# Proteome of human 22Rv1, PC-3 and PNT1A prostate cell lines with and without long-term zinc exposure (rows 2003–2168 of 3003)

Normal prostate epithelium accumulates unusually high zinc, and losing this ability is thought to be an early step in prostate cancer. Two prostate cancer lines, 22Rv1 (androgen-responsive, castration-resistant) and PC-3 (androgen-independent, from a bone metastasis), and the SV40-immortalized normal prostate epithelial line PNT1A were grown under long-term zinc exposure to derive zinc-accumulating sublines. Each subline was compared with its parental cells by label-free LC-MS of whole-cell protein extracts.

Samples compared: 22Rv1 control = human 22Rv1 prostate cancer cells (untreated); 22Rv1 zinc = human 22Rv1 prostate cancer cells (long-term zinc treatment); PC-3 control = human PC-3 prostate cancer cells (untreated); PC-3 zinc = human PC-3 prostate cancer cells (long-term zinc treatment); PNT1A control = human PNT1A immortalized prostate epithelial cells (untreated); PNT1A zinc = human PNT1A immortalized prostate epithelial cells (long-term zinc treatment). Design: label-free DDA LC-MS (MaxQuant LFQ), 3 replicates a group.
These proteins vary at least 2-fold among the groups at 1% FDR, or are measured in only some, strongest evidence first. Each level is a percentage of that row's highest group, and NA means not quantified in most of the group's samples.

| symbol | description | 22Rv1 control | 22Rv1 zinc | PC-3 control | PC-3 zinc | PNT1A control | PNT1A zinc |
| --- | --- | --- | --- | --- | --- | --- | --- |
| FAM200C | Protein FAM200C | 29 | 37 | NA | NA | 44 | 100 |
| PTPN12 | Tyrosine-protein phosphatase non-receptor type 12 | 26 | 19 | 100 | 51 | 35 | 74 |
| VWA8 | von Willebrand factor A domain-containing protein 8 | 84 | 100 | 89 | 70 | 41 | 34 |
| TOR1B | Torsin-1B | 97 | 100 | 31 | 53 | 93 | 82 |
| ISG20 | Interferon-stimulated gene 20 kDa protein | 24 | 31 | 69 | NA | 100 | 57 |
| DGKA | Diacylglycerol kinase alpha | NA | NA | 100 | 84 | 51 | 37 |
| TAX1BP3 | Tax1-binding protein 3 | 27 | 29 | 58 | 56 | 83 | 100 |
| SEC24D | Protein transport protein Sec24D | 28 | 54 | 54 | 46 | 100 | 58 |
| MANBA | Beta-mannosidase | 64 | 100 | 27 | 35 | 35 | 31 |
| GULP1 | PTB domain-containing engulfment adapter protein 1 | 33 | 98 | 100 | 47 | 85 | 65 |
| PGAM2 | Phosphoglycerate mutase 2 | 100 | 36 | NA | NA | NA | NA |
| RNMT | mRNA cap guanine-N(7) methyltransferase | 53 | 50 | 83 | 100 | 50 | 47 |
| MGAT1 | Alpha-1,3-mannosyl-glycoprotein 2-beta-N-acetylglucosaminyltransferase | 35 | 81 | 48 | 100 | 71 | 87 |
| PLCD3 | 1-phosphatidylinositol 4,5-bisphosphate phosphodiesterase delta-3 | NA | 27 | 100 | NA | 35 | 24 |
| SIAE | Sialate O-acetylesterase | 65 | 100 | 61 | 62 | NA | 29 |
| NUFIP2 | FMR1-interacting protein NUFIP2 | 48 | 31 | 41 | 62 | 100 | 88 |
| DPH1 | 2-(3-amino-3-carboxypropyl)histidine synthase subunit 1 | 42 | 76 | 37 | 27 | 40 | 100 |
| SMC2 | Structural maintenance of chromosomes protein 2 | 53 | 49 | 41 | 50 | 100 | 95 |
| LMAN2L | VIP36-like protein | 22 | 34 | 48 | 53 | 94 | 100 |
| MRPL23 | Large ribosomal subunit protein uL23m | 96 | 100 | 42 | 45 | 50 | 58 |
| PIGK | GPI-anchor transamidase | 51 | 100 | 29 | 66 | 53 | 58 |
| DNAJC5 | DnaJ homolog subfamily C member 5 | 39 | 45 | 65 | 100 | 64 | 65 |
| TNFRSF10B | Tumor necrosis factor receptor superfamily member 10B | 27 | 100 | 25 | 43 | 38 | 29 |
| PWP2 | Periodic tryptophan protein 2 homolog | 59 | 67 | 88 | 100 | 47 | 53 |
| GTPBP10 | GTP-binding protein 10 | 100 | 88 | 61 | 33 | 46 | 65 |
| ACAP2 | Arf-GAP with coiled-coil, ANK repeat and PH domain-containing protein 2 | 49 | 65 | 96 | 36 | 100 | 75 |
| RECQL | ATP-dependent DNA helicase Q1 | 51 | 47 | 71 | 59 | 100 | 85 |
| MTHFS | 5-formyltetrahydrofolate cyclo-ligase | 34 | 36 | 36 | 48 | 100 | 88 |
| CNBP | CCHC-type zinc finger nucleic acid binding protein | 100 | 7 | 40 | NA | NA | NA |
| NIPSNAP2 | Protein NipSnap homolog 2 | 61 | 47 | 40 | 39 | 100 | 62 |
| MRPL44 | Large ribosomal subunit protein mL44 | 91 | 100 | 45 | 50 | 50 | 61 |
| ETFDH | Electron transfer flavoprotein-ubiquinone oxidoreductase, mitochondrial | 100 | 92 | 41 | 29 | 25 | 26 |
| M6PR | Cation-dependent mannose-6-phosphate receptor | 43 | 62 | 43 | 55 | 100 | 69 |
| CASP3 | Caspase-3 | 49 | 46 | 37 | 35 | 100 | 52 |
| NDUFB5 | NADH dehydrogenase [ubiquinone] 1 beta subcomplex subunit 5, mitochondrial | 88 | 100 | 41 | 56 | 72 | 52 |
| MTMR12 | Myotubularin-related protein 12 | 31 | 42 | 80 | 42 | 100 | 75 |
| SNX17 | Sorting nexin-17 | 37 | 59 | 25 | 18 | 100 | 80 |
| GNG10 | Guanine nucleotide-binding protein G(I)/G(S)/G(O) subunit gamma-10 | 100 | 86 | 33 | NA | 48 | 47 |
| MRPL9 | Large ribosomal subunit protein bL9m | 88 | 100 | 42 | 44 | 56 | 57 |
| NCBP2AS2 | Protein NCBP2AS2 | 100 | 66 | 55 | 35 | 39 | 55 |
| HDDC3 | Guanosine-3',5'-bis(diphosphate) 3'-pyrophosphohydrolase MESH1 | 70 | 100 | 24 | NA | NA | 40 |
| RRP1 | Ribosomal RNA processing protein 1 homolog A | 48 | 76 | 72 | 100 | 39 | 47 |
| NDUFA5 | NADH dehydrogenase [ubiquinone] 1 alpha subcomplex subunit 5 | 93 | 100 | 52 | 56 | 43 | 56 |
| ZMPSTE24 | CAAX prenyl protease 1 homolog | 40 | 50 | 71 | 54 | 75 | 100 |
| CTSB | Cathepsin B | 28 | 79 | 100 | 46 | 65 | 37 |
| UQCR10 | Cytochrome b-c1 complex subunit 9 | 100 | 88 | 54 | 59 | 45 | 40 |
| MTX1 | Metaxin-1 | 44 | 47 | 100 | 95 | 54 | 67 |
| MRPL3 | Large ribosomal subunit protein uL3m | 84 | 100 | 45 | 47 | 60 | 74 |
| PHKB | Phosphorylase b kinase regulatory subunit beta | 38 | 43 | 100 | 69 | 37 | 59 |
| ADIPOR1 | Adiponectin receptor protein 1 | 17 | 100 | NA | NA | NA | NA |
| ZNF622 | Cytoplasmic 60S subunit biogenesis factor ZNF622 | 48 | 57 | 68 | 100 | 37 | 34 |
| TMSB10 | Thymosin beta-10 | 100 | 99 | 35 | 26 | 35 | 21 |
| DTD1 | D-aminoacyl-tRNA deacylase 1 | 62 | 67 | 100 | 63 | 40 | 65 |
| CDC23 | Cell division cycle protein 23 homolog | 52 | 42 | 70 | 50 | 88 | 100 |
| UBE4A | Ubiquitin conjugation factor E4 A | 46 | 43 | 86 | 74 | 100 | 83 |
| REEP3 | Receptor expression-enhancing protein 3 | NA | NA | 68 | 100 | 31 | 38 |
| FAM50A | Protein FAM50A | 60 | 56 | 58 | 45 | 87 | 100 |
| LARP7 | La-related protein 7 | 91 | 82 | 40 | 57 | 100 | 62 |
| CDC40 | Pre-mRNA-processing factor 17 | 100 | 87 | 40 | 38 | 78 | 75 |
| RAB7A | Ras-related protein Rab-7a | 79 | 100 | 45 | 52 | 73 | 60 |
| MARCKS | Myristoylated alanine-rich C-kinase substrate | 57 | 41 | 59 | 100 | 67 | 51 |
| ATRN | Attractin | 27 | 100 | NA | NA | 26 | 46 |
| ZFAND1 | AN1-type zinc finger protein 1 | 100 | 84 | 83 | 67 | 34 | 38 |
| TRMT10A | tRNA methyltransferase 10 homolog A | 100 | 74 | NA | NA | 55 | 31 |
| TMEM68 | DGAT1/2-independent enzyme synthesizing storage lipids | 89 | 100 | 39 | NA | 34 | NA |
| PDLIM5 | PDZ and LIM domain protein 5 | 39 | 66 | 74 | 100 | 72 | 63 |
| FOXRED1 | FAD-dependent oxidoreductase domain-containing protein 1 | 100 | 77 | 58 | 41 | 24 | 40 |
| UROD | Uroporphyrinogen decarboxylase | 44 | 44 | 89 | 48 | 95 | 100 |
| TRIM22 | E3 ubiquitin-protein ligase TRIM22 | 32 | 61 | 68 | 19 | 100 | 66 |
| HDGF | Hepatoma-derived growth factor | 100 | 83 | 69 | 83 | 52 | 41 |
| GNB4 | Guanine nucleotide-binding protein subunit beta-4 | NA | NA | 32 | NA | 100 | 63 |
| PGP | Glycerol-3-phosphate phosphatase | 79 | 100 | 44 | 50 | 73 | 85 |
| RUSF1 | RUS family member 1 | 73 | 100 | 98 | 81 | 35 | 35 |
| ADSS2 | Adenylosuccinate synthetase isozyme 2 | 48 | 55 | 76 | 100 | 46 | 56 |
| BET1 | BET1 homolog | 47 | 54 | 53 | 100 | 91 | 88 |
| GAMT | Guanidinoacetate N-methyltransferase | 84 | 100 | 22 | 21 | 66 | 53 |
| ENDOD1 | Endonuclease domain-containing 1 protein | 52 | 52 | 62 | 100 | 42 | 37 |
| RPS6KA1 | Ribosomal protein S6 kinase alpha-1 | 58 | 54 | 100 | 63 | 61 | 43 |
| NMES1 | Normal mucosa of esophagus-specific gene 1 protein | NA | NA | 21 | 83 | 100 | NA |
| SPTLC2 | Serine palmitoyltransferase 2 | 61 | 55 | 98 | 37 | 63 | 100 |
| APOOL | MICOS complex subunit MIC27 | 52 | 56 | 100 | 63 | 37 | 32 |
| ATAD1 | Outer mitochondrial transmembrane helix translocase | 77 | 100 | 38 | 37 | 48 | 56 |
| TTC19 | Tetratricopeptide repeat protein 19, mitochondrial | 100 | 75 | 28 | 37 | 83 | 59 |
| ROCK2 | Rho-associated protein kinase 2 | 50 | 59 | 100 | 78 | 90 | 86 |
| NEU1 | Sialidase-1 | 32 | 100 | 45 | 28 | 42 | 67 |
| POFUT1 | GDP-fucose protein O-fucosyltransferase 1 | 47 | 55 | 100 | 98 | 76 | 92 |
| TRIM47 | E3 ubiquitin-protein ligase TRIM47 | NA | NA | 100 | NA | 50 | 31 |
| ISY1 | Pre-mRNA-splicing factor ISY1 homolog | 89 | 80 | 38 | 48 | 100 | 84 |
| RPA1 | Replication protein A 70 kDa DNA-binding subunit | 100 | 84 | 46 | 54 | 76 | 75 |
| NDUFAF4 | NADH dehydrogenase [ubiquinone] 1 alpha subcomplex assembly factor 4 | 95 | 100 | 86 | 91 | 40 | 74 |
| PGM3 | Phosphoacetylglucosamine mutase | 74 | 48 | 100 | 85 | 86 | 70 |
| OVCA2 | Esterase OVCA2 | 87 | 93 | 40 | 53 | 41 | 100 |
| MYL1/MYL3 | Myosin light chain 1/3, skeletal muscle isoform | 35 | 33 | 57 | 77 | 100 | 80 |
| AKR1A1 | Aldo-keto reductase family 1 member A1 | 54 | 39 | 100 | 76 | 97 | 79 |
| SCARB2 | Lysosome membrane protein 2 | 91 | 89 | 41 | 38 | 100 | 39 |
| KRR1 | KRR1 small subunit processome component homolog | 51 | 49 | 89 | 100 | 52 | 59 |
| SH3BGRL | Adapter SH3BGRL | 34 | 38 | 100 | 82 | 89 | 68 |
| PAIP1 | Polyadenylate-binding protein-interacting protein 1 | 52 | 46 | 86 | 100 | 86 | 55 |
| VPS41 | Vacuolar protein sorting-associated protein 41 homolog | 55 | 73 | 100 | 37 | 34 | 38 |
| BTN3A2 | Butyrophilin subfamily 3 member A2 | NA | NA | 24 | 32 | 100 | 34 |
| ACAD9 | Complex I assembly factor ACAD9, mitochondrial | 77 | 90 | 42 | 54 | 74 | 100 |
| RAB29 | Ras-related protein Rab-7L1 | 54 | 100 | 29 | 37 | 33 | 39 |
| POGZ | Pogo transposable element with ZNF domain | 100 | 79 | 52 | 42 | 69 | 75 |
| GAR1 | H/ACA ribonucleoprotein complex subunit 1 | 79 | 69 | 68 | 100 | 50 | 38 |
| AHCY | Adenosylhomocysteinase | 67 | 72 | 100 | 82 | 47 | 58 |
| PUS7 | Pseudouridylate synthase 7 homolog | 100 | 63 | 40 | 60 | 64 | 84 |
| DIPK2A | Divergent protein kinase domain 2A | 40 | 100 | NA | NA | NA | NA |
| PHB2 | Prohibitin-2 | 79 | 100 | 60 | 54 | 53 | 50 |
| RIOX1 | Ribosomal oxygenase 1 | 32 | 27 | 61 | 100 | 43 | 54 |
| AKT1 | RAC-alpha serine/threonine-protein kinase | 79 | 78 | 44 | 50 | 89 | 100 |
| IFI35 | Interferon-induced 35 kDa protein | NA | NA | 39 | 74 | 98 | 100 |
| MAP2K1 | Dual specificity mitogen-activated protein kinase kinase 1 | 44 | 48 | 100 | 77 | 64 | 65 |
| SCP2 | Sterol carrier protein 2 | 81 | 100 | 68 | 82 | 46 | 45 |
| ITPR3 | Inositol 1,4,5-trisphosphate-gated calcium channel ITPR3 | 55 | 38 | 100 | 86 | 85 | 70 |
| RDH14 | Retinol dehydrogenase 14 | 75 | 77 | 100 | 59 | 35 | 43 |
| MAGT1 | Dolichyl-diphosphooligosaccharide--protein glycosyltransferase subunit MAGT1 | 83 | 100 | 96 | 86 | 63 | 45 |
| FUCA2 | Plasma alpha-L-fucosidase | 58 | 54 | 35 | 42 | 69 | 100 |
| RALA | Ras-related protein Ral-A | 89 | 100 | 45 | 80 | 57 | 60 |
| PSMB6 | Proteasome subunit beta type-6 | 55 | 57 | 92 | 100 | 42 | 48 |
| AHCYL1 | S-adenosylhomocysteine hydrolase-like protein 1 | 94 | 100 | 45 | 60 | 80 | 61 |
| RETREG3 | Reticulophagy regulator 3 | 46 | 57 | 48 | 42 | 83 | 100 |
| SRFBP1 | Serum response factor-binding protein 1 | 34 | 37 | 36 | 52 | 80 | 100 |
| NELFCD | Negative elongation factor C/D | 85 | 94 | 50 | 45 | 100 | 75 |
| SKP1 | S-phase kinase-associated protein 1 | 67 | 57 | 57 | 50 | 100 | 98 |
| HTRA2 | Serine protease HTRA2, mitochondrial | 62 | 100 | 44 | 36 | 28 | 47 |
| DVL2 | Segment polarity protein dishevelled homolog DVL-2 | 32 | 32 | 29 | 33 | 100 | 85 |
| CTSA | Lysosomal protective protein | 39 | 72 | 60 | 64 | 51 | 100 |
| PTPRA | Receptor-type tyrosine-protein phosphatase alpha | 36 | 47 | 30 | 27 | 100 | 86 |
| SULT1A4/SULT1A3 | Sulfotransferase 1A4 | NA | NA | NA | 28 | 100 | 26 |
| GALNT1 | Polypeptide N-acetylgalactosaminyltransferase 1 | 58 | 100 | 38 | 35 | 29 | 53 |
| TMED1 | Transmembrane emp24 domain-containing protein 1 | 40 | 44 | 92 | 100 | 61 | 41 |
| SCYL3 | Protein-associating with the carboxyl-terminal domain of ezrin | 94 | 100 | 46 | 41 | 32 | 35 |
| C5orf22 | UPF0489 protein C5orf22 | 49 | 38 | 36 | 47 | 100 | 61 |
| ABCD1 | ATP-binding cassette sub-family D member 1 | NA | NA | 100 | 41 | 34 | 47 |
| GALK1 | Galactokinase | 86 | 100 | 98 | 41 | 53 | 72 |
| SNX4 | Sorting nexin-4 | 44 | 46 | 35 | 54 | 100 | 97 |
| ZNF512 | Zinc finger protein 512 | 68 | 40 | NA | NA | 99 | 100 |
| AP3M1 | AP-3 complex subunit mu-1 | 49 | 59 | 100 | 99 | 80 | 74 |
| ECPAS | Proteasome adapter and scaffold protein ECM29 | 61 | 62 | 47 | 61 | 100 | 80 |
| KHDRBS3 | KH domain-containing, RNA-binding, signal transduction-associated protein 3 | NA | 27 | 100 | 54 | NA | NA |
| TSPYL1 | Testis-specific Y-encoded-like protein 1 | 44 | 24 | 49 | 31 | 69 | 100 |
| CPT1A | Carnitine O-palmitoyltransferase 1, liver isoform | 67 | 76 | 86 | 100 | 47 | 49 |
| TIGAR | Fructose-2,6-bisphosphatase TIGAR | 36 | NA | 89 | 93 | 73 | 100 |
| GPRIN1 | G protein-regulated inducer of neurite outgrowth 1 | 59 | 35 | 55 | 27 | 59 | 100 |
| WIPF2 | WAS/WASL-interacting protein family member 2 | 48 | 48 | 35 | 70 | 84 | 100 |
| ARPC3 | Actin-related protein 2/3 complex subunit 3 | 62 | 68 | 100 | 82 | 44 | 59 |
| NCOR1 | Nuclear receptor corepressor 1 | 100 | 50 | 30 | 41 | 76 | 57 |
| RRAS2 | Ras-related protein R-Ras2 | 37 | 79 | 89 | 87 | 89 | 100 |
| GTF3C3 | General transcription factor 3C polypeptide 3 | 99 | 76 | 48 | 44 | 100 | 90 |
| RAB9A | Ras-related protein Rab-9A | 56 | 82 | 100 | 86 | 42 | 25 |
| AUH | Methylglutaconyl-CoA hydratase, mitochondrial | 99 | 100 | NA | 35 | NA | NA |
| CLYBL | Citramalyl-CoA lyase, mitochondrial | 38 | 100 | 28 | NA | NA | NA |
| GSS | Glutathione synthetase | 99 | 100 | 75 | 74 | 49 | 57 |
| NCL | Nucleolin | 67 | 49 | 75 | 58 | 95 | 100 |
| MALSU1 | Mitochondrial assembly of ribosomal large subunit protein 1 | 79 | 100 | 33 | 49 | 53 | 84 |
| NOB1 | RNA-binding protein NOB1 | 43 | 59 | 53 | 100 | 27 | 36 |
| NEK9 | Serine/threonine-protein kinase Nek9 | 82 | 75 | 100 | 44 | 93 | 86 |
| USP10 | Ubiquitin carboxyl-terminal hydrolase 10 | 63 | 45 | 72 | 65 | 100 | 77 |
| CEBPB | CCAAT/enhancer-binding protein beta | NA | 26 | 58 | 100 | 86 | 43 |
| GDI1 | Rab GDP dissociation inhibitor alpha | 97 | 79 | 100 | 63 | 42 | 56 |
| MRPL4 | Large ribosomal subunit protein uL4m | 82 | 100 | 51 | 47 | 51 | 64 |
| TBCA | Tubulin-specific chaperone A | 100 | 99 | 49 | 47 | 72 | 70 |
| TUFM | Elongation factor Tu, mitochondrial | 67 | 100 | 45 | 52 | 59 | 60 |
| MYD88 | Myeloid differentiation primary response protein MyD88 | 82 | 34 | 87 | 100 | 55 | 60 |
| TMEM41A | Transmembrane protein 41A | 37 | 38 | 100 | 78 | 49 | 42 |
| NIT2 | Omega-amidase NIT2 | 72 | 46 | 67 | 100 | 46 | 64 |